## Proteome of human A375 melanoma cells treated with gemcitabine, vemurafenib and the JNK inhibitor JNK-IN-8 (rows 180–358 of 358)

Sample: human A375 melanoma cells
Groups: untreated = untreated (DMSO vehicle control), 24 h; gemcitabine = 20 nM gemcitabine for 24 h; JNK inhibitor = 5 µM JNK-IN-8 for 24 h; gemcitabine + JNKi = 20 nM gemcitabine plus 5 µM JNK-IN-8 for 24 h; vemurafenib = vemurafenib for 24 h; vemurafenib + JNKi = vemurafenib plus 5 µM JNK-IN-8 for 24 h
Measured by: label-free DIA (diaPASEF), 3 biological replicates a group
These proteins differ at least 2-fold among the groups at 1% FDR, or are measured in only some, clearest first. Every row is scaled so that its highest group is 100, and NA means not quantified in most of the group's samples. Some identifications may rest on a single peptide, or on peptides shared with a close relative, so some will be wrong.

gene,protein,untreated,gemcitabine,JNK inhibitor,gemcitabine + JNKi,vemurafenib,vemurafenib + JNKi
BLVRB,Flavin reductase (NADPH),44,45,52,62,100,83
RNF20,E3 ubiquitin-protein ligase BRE1A,74,100,67,77,52,47
CEND1,Cell cycle exit and neuronal differentiation protein 1,38,46,45,54,100,89
PRSS23,Serine protease 23,54,40,100,84,62,70
DDR2,Discoidin domain-containing receptor 2,39,31,38,31,100,65
AK6,Adenylate kinase isoenzyme 6,63,100,73,84,46,44
SASS6,Spindle assembly abnormal protein 6 homolog,51,100,42,60,NA,NA
RBL1,Retinoblastoma-like protein 1,100,34,74,68,43,42
RICTOR,Rapamycin-insensitive companion of mTOR,100,39,82,53,90,72
CDC20,Cell division cycle protein 20 homolog,100,89,58,64,38,33
CCDC92,Coiled-coil domain-containing protein 92,32,48,40,45,100,62
APP,Amyloid-beta precursor protein,32,40,71,87,47,100
EP400,E1A-binding protein p400,85,45,70,51,76,100
TIMM8A,Mitochondrial import inner membrane translocase subunit Tim8 A,34,89,36,100,59,46
BCL3,B-cell lymphoma 3 protein,100,78,69,74,42,39
MSANTD2,Myb/SANT-like DNA-binding domain-containing protein 2,57,42,100,84,NA,48
MRPL42,Large ribosomal subunit protein mL42,43,90,60,100,66,62
CRELD2,Protein disulfide isomerase CRELD2,39,94,44,100,41,53
COTL1,Coactosin-like protein,37,100,41,79,92,46
TLE4,Transducin-like enhancer protein 4,98,72,100,58,44,NA
IRS2,Insulin receptor substrate 2,55,48,77,82,95,100
ITFG1,T-cell immunomodulatory protein,42,63,77,97,63,100
CTHRC1,Collagen triple helix repeat-containing protein 1,41,100,48,76,36,45
ACSS2,"Acetyl-coenzyme A synthetase, cytoplasmic",45,45,100,83,43,59
RND3,Rho-related GTP-binding protein RhoE,72,82,89,100,NA,40
HECTD4,Probable E3 ubiquitin-protein ligase HECTD4,69,44,62,53,90,100
CDCA3,Cell division cycle-associated protein 3,74,100,48,64,34,48
CAMK2G,Calcium/calmodulin-dependent protein kinase type II subunit gamma,89,67,66,47,100,88
COX6B1,Cytochrome c oxidase subunit 6B1,34,100,39,83,43,52
PCBD1,Pterin-4-alpha-carbinolamine dehydratase,48,96,49,100,65,57
FYCO1,FYVE and coiled-coil domain-containing protein 1,81,54,86,46,100,100
RNF13,E3 ubiquitin-protein ligase RNF13,NA,NA,36,41,100,77
AHR,Aryl hydrocarbon receptor,100,90,76,65,94,47
ITM2B,Integral membrane protein 2B,41,59,71,73,74,100
CLNS1A,Methylosome subunit pICln,35,88,58,100,50,34
NGFR,Tumor necrosis factor receptor superfamily member 16,59,100,40,37,44,61
KRCC1,Lysine-rich coiled-coil protein 1,40,36,35,41,100,68
PARS2,"Probable proline--tRNA ligase, mitochondrial",70,44,65,NA,98,100
ITPK1,Inositol-tetrakisphosphate 1-kinase,96,76,100,66,58,44
PLK1,Serine/threonine-protein kinase PLK1,100,77,79,67,NA,44
RRM1,Ribonucleoside-diphosphate reductase large subunit,100,92,81,70,52,45
ZNF217,Zinc finger protein 217,100,83,80,90,42,48
F11R,Junctional adhesion molecule A,38,47,42,38,82,100
TOM1,Target of Myb1 membrane trafficking protein,49,65,67,75,100,96
ZRANB3,DNA annealing helicase and endonuclease ZRANB3,48,43,100,98,NA,58
TRIP6,Thyroid receptor-interacting protein 6,54,100,52,59,51,45
CSRP1,Cysteine and glycine-rich protein 1,58,100,68,89,48,41
B4GALT5,"Beta-1,4-galactosyltransferase 5",55,65,83,100,49,75
MVP,Major vault protein,54,40,81,54,100,60
KYNU,Kynureninase,66,55,100,75,48,43
SYDE1,Rho GTPase-activating protein SYDE1,100,75,67,57,44,48
PRAF2,PRA1 family protein 2,76,46,83,54,100,89
PLPP6,Polyisoprenoid diphosphate/phosphate phosphohydrolase PLPP6,40,44,40,82,68,100
ELF1,ETS-related transcription factor Elf-1,46,48,48,44,100,95
PLAT,Tissue-type plasminogen activator,77,100,64,64,39,65
FAM8A1,Protein FAM8A1,61,35,54,41,68,100
SIX1,Homeobox protein SIX1,60,100,61,89,38,46
MAPRE2,Microtubule-associated protein RP/EB family member 2,67,100,68,100,51,41
ZBTB21,Zinc finger and BTB domain-containing protein 21,100,51,90,44,75,89
BCAR3,Breast cancer anti-estrogen resistance protein 3,100,68,71,71,47,47
CSPG4,Chondroitin sulfate proteoglycan 4,57,48,75,62,75,100
SPAG5,Sperm-associated antigen 5,100,84,82,67,51,50
PDLIM2,PDZ and LIM domain protein 2,56,100,48,68,45,40
IL13RA1,Interleukin-13 receptor subunit alpha-1,43,49,85,100,59,83
DLGAP5,Disks large-associated protein 5,73,100,63,68,36,49
MCMBP,Mini-chromosome maintenance complex-binding protein,100,75,75,69,47,48
MAD2L1,Mitotic spindle assembly checkpoint protein MAD2A,95,100,78,86,44,40
NBR1,Next to BRCA1 gene 1 protein,49,62,55,63,100,69
PPP1R18,Phostensin,77,100,70,82,48,46
DHCR7,7-dehydrocholesterol reductase,51,36,100,59,37,81
THBS1,Thrombospondin-1,100,97,94,95,49,65
CTNNBIP1,Beta-catenin-interacting protein 1,67,100,70,73,38,40
FTH1,Ferritin heavy chain,42,38,44,56,98,100
LAPTM4A,Lysosomal-associated transmembrane protein 4A,58,41,72,50,60,100
FKBP1B,Peptidyl-prolyl cis-trans isomerase FKBP1B,38,91,68,100,49,38
NCKAP5L,Nck-associated protein 5-like,60,100,50,58,75,45
TPPP3,Tubulin polymerization-promoting protein family member 3,37,45,43,46,100,73
ANK3,Ankyrin-3,50,48,62,42,100,64
CBX2,Chromobox protein homolog 2,73,100,57,76,46,48
CDC123,Translation initiation factor eIF2 assembly protein,100,75,87,77,49,51
CYP51A1,Lanosterol 14-alpha demethylase,62,45,96,72,72,100
CSPP1,Centrosome and spindle pole-associated protein 1,77,100,61,68,50,48
HSD17B7,3-keto-steroid reductase/17-beta-hydroxysteroid dehydrogenase 7,55,46,100,93,49,61
MALT1,Mucosa-associated lymphoid tissue lymphoma translocation protein 1,100,65,75,62,61,42
LEMD2,LEM domain-containing protein 2,48,42,45,43,58,100
POLK,DNA polymerase kappa,100,42,91,49,83,73
C11orf54,Ester hydrolase C11orf54,47,46,53,55,100,64
NFATC2,"Nuclear factor of activated T-cells, cytoplasmic 2",100,87,95,97,56,46
MSRB2,"Methionine-R-sulfoxide reductase B2, mitochondrial",40,53,51,NA,80,100
RAB5B,Ras-related protein Rab-5B,79,46,86,67,100,87
MVD,Diphosphomevalonate decarboxylase,47,45,100,80,48,44
TM7SF3,Transmembrane 7 superfamily member 3,99,52,90,41,80,100
POU3F2,"POU domain, class 3, transcription factor 2",81,99,88,100,44,51
CSDE1,Cold shock domain-containing protein E1,100,72,88,73,63,44
VPS25,Vacuolar protein-sorting-associated protein 25,66,100,78,92,42,44
PM20D2,Xaa-Arg dipeptidase,100,72,81,60,46,52
OTUD5,OTU domain-containing protein 5,71,100,65,84,41,42
SLAIN1,SLAIN motif-containing protein 1,43,95,61,92,100,74
KANK1,KN motif and ankyrin repeat domain-containing protein 1,69,69,100,81,64,38
ZEB2,Zinc finger E-box-binding homeobox 2,40,45,47,61,97,100
RAD51,DNA repair protein RAD51 homolog 1,100,91,83,62,48,52
CTSB,Cathepsin B,47,100,51,84,62,61
PBX1,Pre-B-cell leukemia transcription factor 1,43,41,50,65,100,82
IRF2BPL,Probable E3 ubiquitin-protein ligase IRF2BPL,73,90,77,100,44,55
LAMTOR3,Ragulator complex protein LAMTOR3,45,61,70,67,78,100
EMD,Emerin,47,46,44,45,60,100
PTGR3,Prostaglandin reductase 3,73,40,75,59,74,100
ZNHIT6,Box C/D snoRNA protein 1,94,100,100,90,48,59
KDM5B,Lysine-specific demethylase 5B,90,49,89,84,78,100
MEA1,Male-enhanced antigen 1,59,100,51,87,40,43
EMC9,ER membrane protein complex subunit 9,100,45,100,71,83,84
GABARAPL1,Gamma-aminobutyric acid receptor-associated protein-like 1,39,55,49,63,77,100
HLA-E,"HLA class I histocompatibility antigen, alpha chain E",52,57,62,100,47,68
VAT1,Synaptic vesicle membrane protein VAT-1 homolog,56,47,71,54,100,77
NCAPD3,Condensin-2 complex subunit D3,100,96,91,74,45,63
NIBAN2,Protein Niban 2,100,68,95,68,54,42
PALM2AKAP2,PALM2-AKAP2 fusion protein,50,100,60,78,50,47
NUDT4B,Diphosphoinositol polyphosphate phosphohydrolase NUDT4B,46,48,41,46,100,60
OPTN,Optineurin,42,57,54,55,100,77
YAP1,Transcriptional coactivator YAP1,78,100,66,82,71,42
CCP110,Centriolar coiled-coil protein of 110 kDa,52,100,49,56,50,49
DDAH2,Putative hydrolase DDAH2,42,47,44,55,100,81
TOLLIP,Toll-interacting protein,47,46,63,57,81,100
DNAJB2,DnaJ homolog subfamily B member 2,41,61,47,60,96,100
GPCPD1,Glycerophosphocholine phosphodiesterase GPCPD1,75,51,100,87,49,54
CYC1,"Cytochrome c1, heme protein, mitochondrial",55,51,52,49,88,100
GNE,Bifunctional UDP-N-acetylglucosamine 2-epimerase/N-acetylmannosamine kinase,100,82,89,71,51,43
COQ8B,"Atypical kinase COQ8B, mitochondrial",64,49,65,54,91,100
IFNGR1,Interferon gamma receptor 1,48,55,74,61,78,100
NPTN,Neuroplastin,41,88,60,100,66,82
BRAT1,Integrator complex assembly factor BRAT1,100,63,86,66,56,45
ECI1,"Enoyl-CoA delta isomerase 1, mitochondrial",63,43,61,50,83,100
GNL3L,Guanine nucleotide-binding protein-like 3-like protein,100,67,75,69,61,47
RPE,Ribulose-phosphate 3-epimerase,49,75,54,100,56,44
STX12,Syntaxin-12,43,50,43,44,62,100
CNN2,Calponin-2,73,100,55,66,60,42
ITGA1,Integrin alpha-1,53,79,79,100,49,62
PPP1CC,Serine/threonine-protein phosphatase PP1-gamma catalytic subunit,100,72,84,73,49,58
NUF2,Kinetochore protein Nuf2,100,76,76,83,47,47
ARMC5,Armadillo repeat-containing protein 5,100,42,76,52,62,83
TEFM,"Transcription elongation factor, mitochondrial",100,52,75,43,75,78
TNRC6B,Trinucleotide repeat-containing gene 6B protein,62,100,59,75,46,56
IFIT3,Interferon-induced protein with tetratricopeptide repeats 3,75,100,85,82,90,49
LMCD1,LIM and cysteine-rich domains protein 1,62,100,62,77,65,48
AAMP,Angio-associated migratory cell protein,85,100,94,99,50,52
LAMC1,Laminin subunit gamma-1,88,94,95,100,48,57
EIF3K,Eukaryotic translation initiation factor 3 subunit K,88,96,87,100,60,47
PRRC2B,Protein PRRC2B,78,100,74,85,52,46
TFAP2B,Transcription factor AP-2-beta,47,49,86,100,NA,NA
CDCA7L,Cell division cycle-associated 7-like protein,100,95,69,67,50,45
MED13,Mediator of RNA polymerase II transcription subunit 13,80,48,79,61,91,100
SKP1,S-phase kinase-associated protein 1,44,100,59,99,56,52
PSME2,Proteasome activator complex subunit 2,46,100,66,79,64,50
NDRG2,Protein NDRG2,47,64,77,61,100,73
CLEC2B,C-type lectin domain family 2 member B,44,52,NA,100,NA,NA
RPL8,Large ribosomal subunit protein uL2,45,71,57,71,100,70
GLG1,Golgi apparatus protein 1,48,67,74,87,63,100
RALGPS2,Ras-specific guanine nucleotide-releasing factor RalGPS2,59,45,69,60,100,91
TMCO1,Calcium load-activated calcium channel,100,44,92,50,85,99
NOTCH1,Neurogenic locus notch homolog protein 1,48,67,58,58,90,100
SEC14L2,SEC14-like protein 2,73,100,61,85,60,45
TANC2,Protein TANC2,58,48,66,69,99,100
SEC61B,Protein transport protein Sec61 subunit beta,64,100,49,88,50,56
NRAS,GTPase NRas,54,50,49,60,100,76
POLR3K,DNA-directed RNA polymerase III subunit RPC10,64,100,50,81,46,54
NES,Nestin,74,100,59,70,48,60
SQLE,Squalene monooxygenase,NA,NA,100,93,NA,48
LIMCH1,LIM and calponin homology domains-containing protein 1,62,100,56,67,62,48
HIBADH,"3-hydroxyisobutyrate dehydrogenase, mitochondrial",49,48,50,54,83,100
CENPS,Centromere protein S,NA,88,47,100,65,NA
SLC9A1,Sodium/hydrogen exchanger 1,49,56,61,55,NA,100
ZNF462,Zinc finger protein 462,100,50,100,NA,97,92
UBE2E3,Ubiquitin-conjugating enzyme E2 E3,100,97,89,74,48,NA
DNASE2,Deoxyribonuclease-2-alpha,50,89,51,79,98,100
SV2A,Synaptic vesicle glycoprotein 2A,48,76,67,99,76,100
PLD3,5'-3' exonuclease PLD3,48,79,55,88,94,100
CNNM3,Metal transporter CNNM3,75,49,100,70,78,98
PPT2,Lysosomal thioesterase PPT2,58,100,69,77,50,65
PRIM1,DNA primase small subunit,100,75,80,59,49,51